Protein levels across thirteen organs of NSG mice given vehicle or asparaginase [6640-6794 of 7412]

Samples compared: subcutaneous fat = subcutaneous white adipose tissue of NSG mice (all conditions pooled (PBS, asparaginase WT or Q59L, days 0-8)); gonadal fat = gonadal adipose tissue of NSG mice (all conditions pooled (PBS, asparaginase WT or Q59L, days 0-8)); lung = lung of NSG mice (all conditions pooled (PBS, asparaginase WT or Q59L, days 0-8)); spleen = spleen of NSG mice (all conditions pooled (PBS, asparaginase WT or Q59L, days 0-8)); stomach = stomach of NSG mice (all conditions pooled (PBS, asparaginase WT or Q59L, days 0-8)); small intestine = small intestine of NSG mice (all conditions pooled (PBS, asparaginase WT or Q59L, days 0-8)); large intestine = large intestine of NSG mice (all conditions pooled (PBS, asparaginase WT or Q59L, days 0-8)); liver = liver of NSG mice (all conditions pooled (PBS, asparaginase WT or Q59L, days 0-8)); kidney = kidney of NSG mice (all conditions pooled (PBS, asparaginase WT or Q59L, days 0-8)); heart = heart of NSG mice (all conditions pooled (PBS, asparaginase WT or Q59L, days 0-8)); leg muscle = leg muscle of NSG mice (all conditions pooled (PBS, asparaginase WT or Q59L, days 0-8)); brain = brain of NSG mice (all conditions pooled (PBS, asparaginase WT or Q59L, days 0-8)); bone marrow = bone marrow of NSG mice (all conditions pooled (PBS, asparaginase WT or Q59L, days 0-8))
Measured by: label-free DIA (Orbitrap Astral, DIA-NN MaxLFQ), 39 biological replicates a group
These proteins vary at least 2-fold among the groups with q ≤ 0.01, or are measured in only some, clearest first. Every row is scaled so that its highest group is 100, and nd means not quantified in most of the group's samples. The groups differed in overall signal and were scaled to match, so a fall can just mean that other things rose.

gene name	accession	subcutaneous fat	gonadal fat	lung	spleen	stomach	small intestine	large intestine	liver	kidney	heart	leg muscle	brain	bone marrow
Med4	Q9CQA5	60	48	48	89	70	100	89	60	74	nd	nd	65	89
Mast3	Q3U214	nd	nd	31	46	nd	nd	nd	44	nd	nd	nd	100	37
Lhfpl2	Q8BGA2	100	98	nd	nd	nd	nd	nd	nd	nd	nd	nd	42	nd
Nfatc2	Q60591	100	74	50	89	67	59	64	nd	43	nd	nd	nd	nd
Paxbp1	P58501	nd	nd	48	68	41	100	43	47	nd	nd	nd	40	62
Cnot6l	Q8VEG6	66	nd	53	90	71	78	80	nd	nd	nd	nd	47	100
Stambpl1	Q76N33	68	65	53	nd	48	nd	46	nd	nd	nd	nd	100	nd
Gdpgp1	Q3TLS3	nd	56	54	53	47	nd	59	100	51	nd	nd	87	43
Rnf31	Q924T7	77	70	80	100	65	61	73	51	48	nd	nd	66	82
Qrich1	Q3UA37	60	70	49	81	53	100	60	nd	83	60	nd	95	66
Arhgap12	Q8C0D4	63	56	52	47	78	100	65	69	69	52	59	74	42
Ints14	Q8R3P6	nd	nd	63	93	60	nd	55	nd	nd	nd	nd	45	100
Btbd9	Q8C726	47	56	57	70	51	nd	51	nd	nd	nd	nd	100	90
Fcn1	O70165	100	84	42	94	nd	nd	nd	57	68	nd	nd	nd	59
Cks2	P56390	nd	nd	nd	77	nd	nd	44	nd	nd	nd	nd	nd	100
Fam171b	Q14CH0	nd	nd	nd	100	nd	nd	nd	nd	nd	nd	nd	37	79
Haus8	Q99L00	nd	nd	55	97	nd	nd	37	nd	nd	nd	nd	nd	100
Bpifb9a	Q80XI7	38	nd	nd	100	40	nd	80	nd	nd	nd	nd	nd	88
Secisbp2l	Q6A098	65	58	66	48	53	100	42	67	78	nd	nd	54	nd
Nup42	Q8CIC2	64	49	46	nd	36	66	65	77	100	nd	nd	44	nd
Wnk2	Q3UH66	nd	nd	nd	nd	44	nd	34	nd	nd	nd	47	100	nd
Fbxl18	E9PYR1	nd	nd	nd	63	47	nd	52	nd	nd	nd	nd	100	60
Cep135	Q6P5D4	nd	42	100	nd	54	nd	56	50	55	nd	nd	38	58
Etnk1	Q9D4V0	nd	nd	54	57	96	nd	nd	57	46	nd	nd	100	54
Vangl1	Q80Z96	71	51	100	nd	50	nd	48	nd	53	nd	nd	nd	nd
Atxn1	P54254	65	57	84	45	51	99	52	98	98	nd	nd	100	nd
Hmgcr	Q01237	nd	nd	nd	nd	100	nd	58	nd	nd	nd	nd	nd	47
Slc5a1	Q8C3K6	nd	nd	nd	nd	nd	80	40	nd	100	nd	nd	nd	nd
Stap1	Q9JM90	nd	nd	nd	43	nd	nd	nd	nd	nd	nd	nd	nd	100
Tusc3	Q8BTV1	57	56	61	57	47	nd	43	nd	nd	nd	nd	100	45
Rps6kc1	Q8BLK9	53	49	57	79	nd	nd	53	nd	nd	nd	nd	100	50
Exosc2	Q8VBV3	71	70	65	100	73	90	75	66	60	58	nd	47	85
Usp11	Q99K46	nd	nd	40	44	84	nd	92	nd	nd	nd	nd	100	nd
Ccnk	O88874	nd	nd	64	100	56	78	72	71	nd	nd	nd	41	90
Pus7l	Q8CE46	63	52	53	97	47	58	63	61	nd	nd	nd	47	100
Atp13a3	Q5XF89	nd	46	99	96	77	nd	62	nd	66	nd	nd	51	100
Rgl2	Q61193	58	69	100	62	86	nd	79	nd	nd	nd	nd	45	79
Dcun1d5	Q9CXV9	nd	61	47	100	51	nd	48	52	nd	nd	nd	74	91
Hgfac	Q9R098	100	85	55	nd	nd	nd	71	nd	nd	72	nd	nd	43
Rab19	P35294	nd	nd	54	nd	45	100	54	nd	nd	nd	nd	nd	nd
Gbp1	Q01514	nd	nd	nd	100	nd	62	40	nd	nd	nd	nd	nd	nd
Fap	P97321	100	49	nd	nd	nd	nd	nd	nd	nd	nd	nd	nd	84
Osbpl10	S4R1M9	nd	nd	48	nd	56	72	53	nd	48	nd	nd	100	nd
Atrx	Q61687	52	53	73	54	63	100	67	62	49	52	nd	65	59
Dennd2d	Q91VV4	nd	45	71	100	80	nd	91	nd	nd	nd	nd	nd	77
Sumf1	Q8R0F3	70	86	47	50	40	78	59	59	59	nd	100	nd	nd
Slc10a1	O08705	nd	nd	nd	nd	nd	nd	56	100	nd	nd	nd	nd	nd
Crtc2	Q3U182	82	63	55	nd	70	79	79	96	100	nd	nd	48	nd
Adck5	Q80V03	nd	nd	43	nd	41	100	58	72	61	97	nd	61	nd
Rint1	Q8BZ36	89	89	86	75	100	nd	63	75	43	nd	nd	89	74
Dyrk1a	Q61214	60	45	70	100	68	nd	62	nd	49	74	nd	86	91
Cep41	Q99NF3	nd	nd	61	49	nd	nd	nd	nd	nd	nd	nd	100	43
Sgsh	Q9EQ08	100	84	60	70	40	nd	59	64	50	40	nd	41	nd
Tlcd1	Q99JT6	96	100	nd	41	nd	nd	nd	nd	nd	nd	nd	73	nd
Dcbld2	Q91ZV3	nd	nd	nd	nd	100	nd	50	nd	nd	nd	nd	36	nd
Proser2	Q8C5R2	nd	nd	44	48	93	45	47	100	nd	nd	nd	nd	46
Pcnx3	Q8VI59	55	62	47	nd	44	nd	53	nd	nd	nd	nd	100	nd
Samd4a	Q8CBY1	55	46	99	51	100	nd	87	nd	nd	95	83	65	nd
Arglu1	Q3UL36	67	50	71	47	99	53	77	72	58	nd	nd	100	nd
Pcsk1	P63239	nd	nd	nd	nd	39	100	62	nd	nd	nd	nd	42	nd
Bach1	P97302	nd	nd	nd	nd	nd	100	53	45	42	nd	nd	nd	nd
Slc5a3	Q9JKZ2	77	79	nd	nd	41	nd	73	nd	95	nd	nd	100	nd
Alg14	Q9D081	89	72	100	45	74	nd	59	nd	nd	nd	nd	46	nd
Cyp2c65	Q148B1	nd	nd	nd	nd	100	17	58	nd	nd	nd	nd	nd	nd
Q3U595	Q3U595	nd	nd	nd	nd	nd	nd	46	nd	nd	100	nd	79	nd
Dram2	Q9CR48	nd	nd	nd	100	43	nd	76	nd	nd	nd	nd	nd	nd
Map4k2	Q61161	nd	62	100	58	47	nd	nd	nd	nd	nd	nd	85	71
Dvl1	P51141	49	39	61	nd	60	nd	44	100	64	nd	78	73	nd
Mogat1	Q91ZV4	57	85	nd	nd	100	nd	nd	nd	29	nd	nd	nd	nd
Trdn	E9Q9K5	nd	nd	nd	nd	nd	nd	nd	nd	nd	32	100	nd	nd
Phlpp2	Q8BXA7	nd	nd	nd	59	nd	100	40	nd	nd	nd	nd	48	nd
Apbb2	Q9DBR4	81	81	100	nd	74	nd	42	nd	79	nd	nd	97	nd
Capn13	Q3UW68	nd	nd	nd	nd	100	64	43	nd	nd	nd	nd	nd	nd
Ifi202	Q9R002	100	79	nd	nd	nd	nd	48	nd	nd	nd	nd	nd	nd
Rnf141	Q99MB7	56	52	54	nd	46	nd	42	68	nd	nd	nd	100	nd
Hmmr	Q00547	nd	nd	nd	100	nd	nd	35	nd	nd	nd	nd	nd	86
Cabin1	G3X8Q1	nd	nd	38	62	nd	nd	nd	nd	nd	nd	nd	100	nd
Suz12	Q80U70	nd	nd	nd	80	51	nd	49	nd	nd	nd	nd	nd	100
Utp18	Q5SSI6	47	51	71	82	72	82	82	100	73	nd	nd	38	78
Apc	Q61315	nd	43	53	nd	54	84	50	39	46	nd	nd	100	nd
Hps3	Q91VB4	59	63	70	100	62	nd	42	nd	69	nd	nd	nd	73
Zfp36l1	P23950	66	66	52	nd	55	nd	44	100	nd	86	nd	nd	nd
Rimoc1	Q8BR90	73	100	86	55	54	nd	nd	55	nd	nd	nd	95	47
Eif2ak4	Q9QZ05	nd	nd	91	100	63	nd	65	nd	nd	nd	nd	41	95
Dennd11	Q3UHG7	nd	nd	43	nd	64	nd	36	nd	nd	nd	nd	100	nd
Nfkbib	Q60778	68	52	nd	89	57	nd	47	94	nd	nd	nd	43	100
Crybg3	Q80W49	60	61	100	nd	92	nd	48	nd	nd	nd	nd	nd	nd
Cyth4	Q80YW0	43	nd	41	96	nd	nd	nd	nd	nd	nd	nd	nd	100
Zc3hc1	Q80YV2	nd	nd	nd	100	nd	nd	nd	nd	nd	nd	nd	35	85
Tmcc1	Q69ZZ6	nd	nd	45	nd	38	nd	37	100	nd	nd	nd	68	36
Igf1r	Q60751	nd	nd	78	nd	59	nd	50	nd	100	nd	nd	69	60
Magi2	Q9WVQ1	nd	nd	nd	nd	nd	nd	nd	nd	40	nd	nd	100	nd
Smc5	Q8CG46	nd	nd	56	67	45	nd	43	nd	nd	nd	nd	nd	100
Bltp1	A2AAE1	nd	nd	47	97	52	43	58	nd	82	nd	nd	97	100
Mon1a	Q6PDG8	48	47	nd	90	91	84	60	nd	51	nd	nd	100	79
Klhdc4	Q921I2	nd	60	nd	55	nd	77	41	100	nd	nd	nd	nd	60
Slc22a1	O08966	nd	nd	nd	nd	nd	nd	nd	46	100	nd	nd	nd	nd
Pclaf	Q9CQX4	nd	nd	nd	45	nd	100	34	nd	nd	nd	nd	nd	41
Spn	P15702	nd	nd	nd	43	nd	nd	nd	nd	nd	nd	nd	nd	100
Rxra	P28700	78	73	44	82	64	nd	58	100	54	nd	nd	48	79
Ntpcr	Q9CQA9	nd	nd	nd	97	76	nd	90	nd	nd	nd	nd	43	100
Shroom4	Q1W617	49	49	61	nd	nd	nd	nd	nd	100	61	nd	nd	nd
Mmtag2	Q99LX5	nd	nd	67	56	nd	100	49	50	65	nd	nd	37	62
Asz1	Q8VD46	nd	nd	nd	nd	nd	100	43	93	nd	nd	nd	nd	nd
Blnk	Q9QUN3	nd	nd	nd	45	nd	nd	100	nd	52	nd	nd	39	nd
Med20	Q9R0X0	nd	60	nd	94	60	nd	62	nd	nd	nd	nd	47	100
Steep1	Q8VDP2	51	50	66	100	47	82	61	56	55	nd	nd	48	79
Tmem106a	Q8VC04	58	45	39	39	nd	100	37	nd	64	nd	nd	nd	nd
Chrm2	Q9ERZ4	nd	nd	37	nd	100	nd	51	nd	nd	nd	nd	58	nd
Sgf29	Q9DA08	nd	51	53	84	44	nd	69	nd	nd	nd	nd	48	100
Grk3	Q3UYH7	nd	nd	nd	100	nd	nd	28	nd	nd	nd	nd	98	nd
Fam98a	Q3TJZ6	51	55	49	77	100	nd	85	83	87	67	59	52	73
Amot	Q8VHG2	54	37	49	46	56	nd	56	nd	70	nd	100	90	nd
Plekhg5	Q66T02	71	93	56	64	51	nd	42	nd	86	nd	nd	100	nd
Tbc1d4	Q8BYJ6	88	81	69	86	61	49	53	nd	nd	73	100	81	50
Arap2	Q8BZ05	nd	nd	83	65	61	74	42	nd	52	nd	nd	100	nd
Bltp3b	A2RSJ4	62	59	62	59	44	51	40	63	74	nd	nd	100	67
Shank1	D3YZU1	nd	45	46	53	nd	nd	nd	nd	nd	nd	nd	100	nd
Rb1	P13405	nd	nd	54	100	56	nd	65	nd	nd	nd	nd	41	88
Tut1	Q8R3F9	nd	nd	64	90	51	100	53	nd	nd	nd	nd	39	80
Dcaf5	Q80T85	68	72	47	74	66	100	65	92	62	63	68	80	84
Yes1	Q04736	69	97	nd	85	54	nd	48	nd	nd	72	nd	100	nd
Osbpl5	Q9ER64	47	nd	100	nd	74	nd	41	nd	nd	nd	nd	42	nd
Scamp2	Q9ERN0	46	62	70	80	80	nd	79	nd	61	nd	nd	nd	100
Dennd5a	Q6PAL8	nd	47	81	99	nd	nd	nd	nd	nd	nd	nd	100	98
Lpar1	P61793	48	58	60	61	80	88	55	nd	nd	nd	nd	100	nd
Polr3b	P59470	nd	40	53	100	55	64	67	nd	74	nd	nd	49	96
Brd8	Q8R3B7	54	48	52	80	40	100	49	63	53	nd	nd	56	56
Hs6st1	Q9QYK5	nd	82	99	nd	64	nd	48	100	80	nd	nd	45	nd
Clmp	Q8R373	73	100	nd	nd	57	51	47	nd	nd	nd	nd	49	nd
Rps6ka2	Q9WUT3	nd	nd	nd	nd	65	nd	36	nd	nd	nd	nd	100	82
Aptx	Q7TQC5	nd	nd	nd	78	76	nd	nd	nd	nd	nd	nd	39	100
Wls	Q6DID7	56	57	51	nd	100	nd	80	nd	nd	nd	nd	43	79
Chn2	Q80XD1	nd	nd	nd	37	nd	nd	31	nd	nd	nd	nd	100	nd
Ushbp1	Q8R370	74	79	90	nd	nd	nd	nd	nd	50	100	nd	nd	nd
Sdk2	Q6V4S5	nd	nd	nd	98	35	nd	50	nd	nd	nd	nd	100	33
Meaf6	Q2VPQ9	45	nd	38	nd	nd	100	61	60	56	nd	nd	57	nd
Ddx31	Q6NZQ2	nd	nd	93	79	100	nd	65	nd	nd	nd	nd	44	99
Ahr	P30561	nd	nd	100	nd	58	nd	48	93	nd	nd	nd	nd	nd
Rnaseh2c	Q9CQ18	nd	nd	46	nd	50	100	75	90	83	nd	nd	nd	61
Rxrb	P28704	nd	nd	53	100	64	43	63	nd	nd	nd	nd	68	96
Stk11ip	Q3TAA7	nd	67	50	100	39	nd	51	nd	70	nd	nd	60	91
Plxna2	P70207	nd	51	49	nd	47	nd	41	nd	nd	100	nd	93	nd
Rpl3l	E9PWZ3	nd	nd	nd	nd	nd	nd	nd	nd	nd	100	66	nd	nd
Ahdc1	Q6PAL7	71	64	50	54	58	nd	49	100	95	86	nd	77	nd
Ttc39a	A2ACP1	nd	nd	33	nd	80	nd	100	nd	nd	nd	nd	nd	nd
Ddx51	Q6P9R1	nd	nd	66	75	64	nd	nd	81	nd	nd	nd	35	100
B4gat1	Q8BWP8	59	56	38	nd	53	nd	54	nd	64	nd	nd	100	nd
Rdh10	Q8VCH7	nd	nd	57	61	78	67	54	46	100	nd	nd	nd	nd
Usp3	Q91W36	nd	nd	42	nd	33	100	66	nd	71	nd	nd	nd	nd
Rsf1	E9PWW9	74	66	82	67	61	91	100	68	91	nd	nd	70	47
Ehmt1	Q5DW34	62	66	71	45	59	50	64	nd	65	nd	nd	35	100
Cep250	Q60952	65	57	48	77	56	72	59	49	100	nd	nd	39	76
Trim24	Q64127	nd	46	53	64	62	100	73	45	52	nd	nd	54	65
Crp	P14847	nd	nd	49	nd	nd	nd	nd	100	nd	nd	nd	nd	nd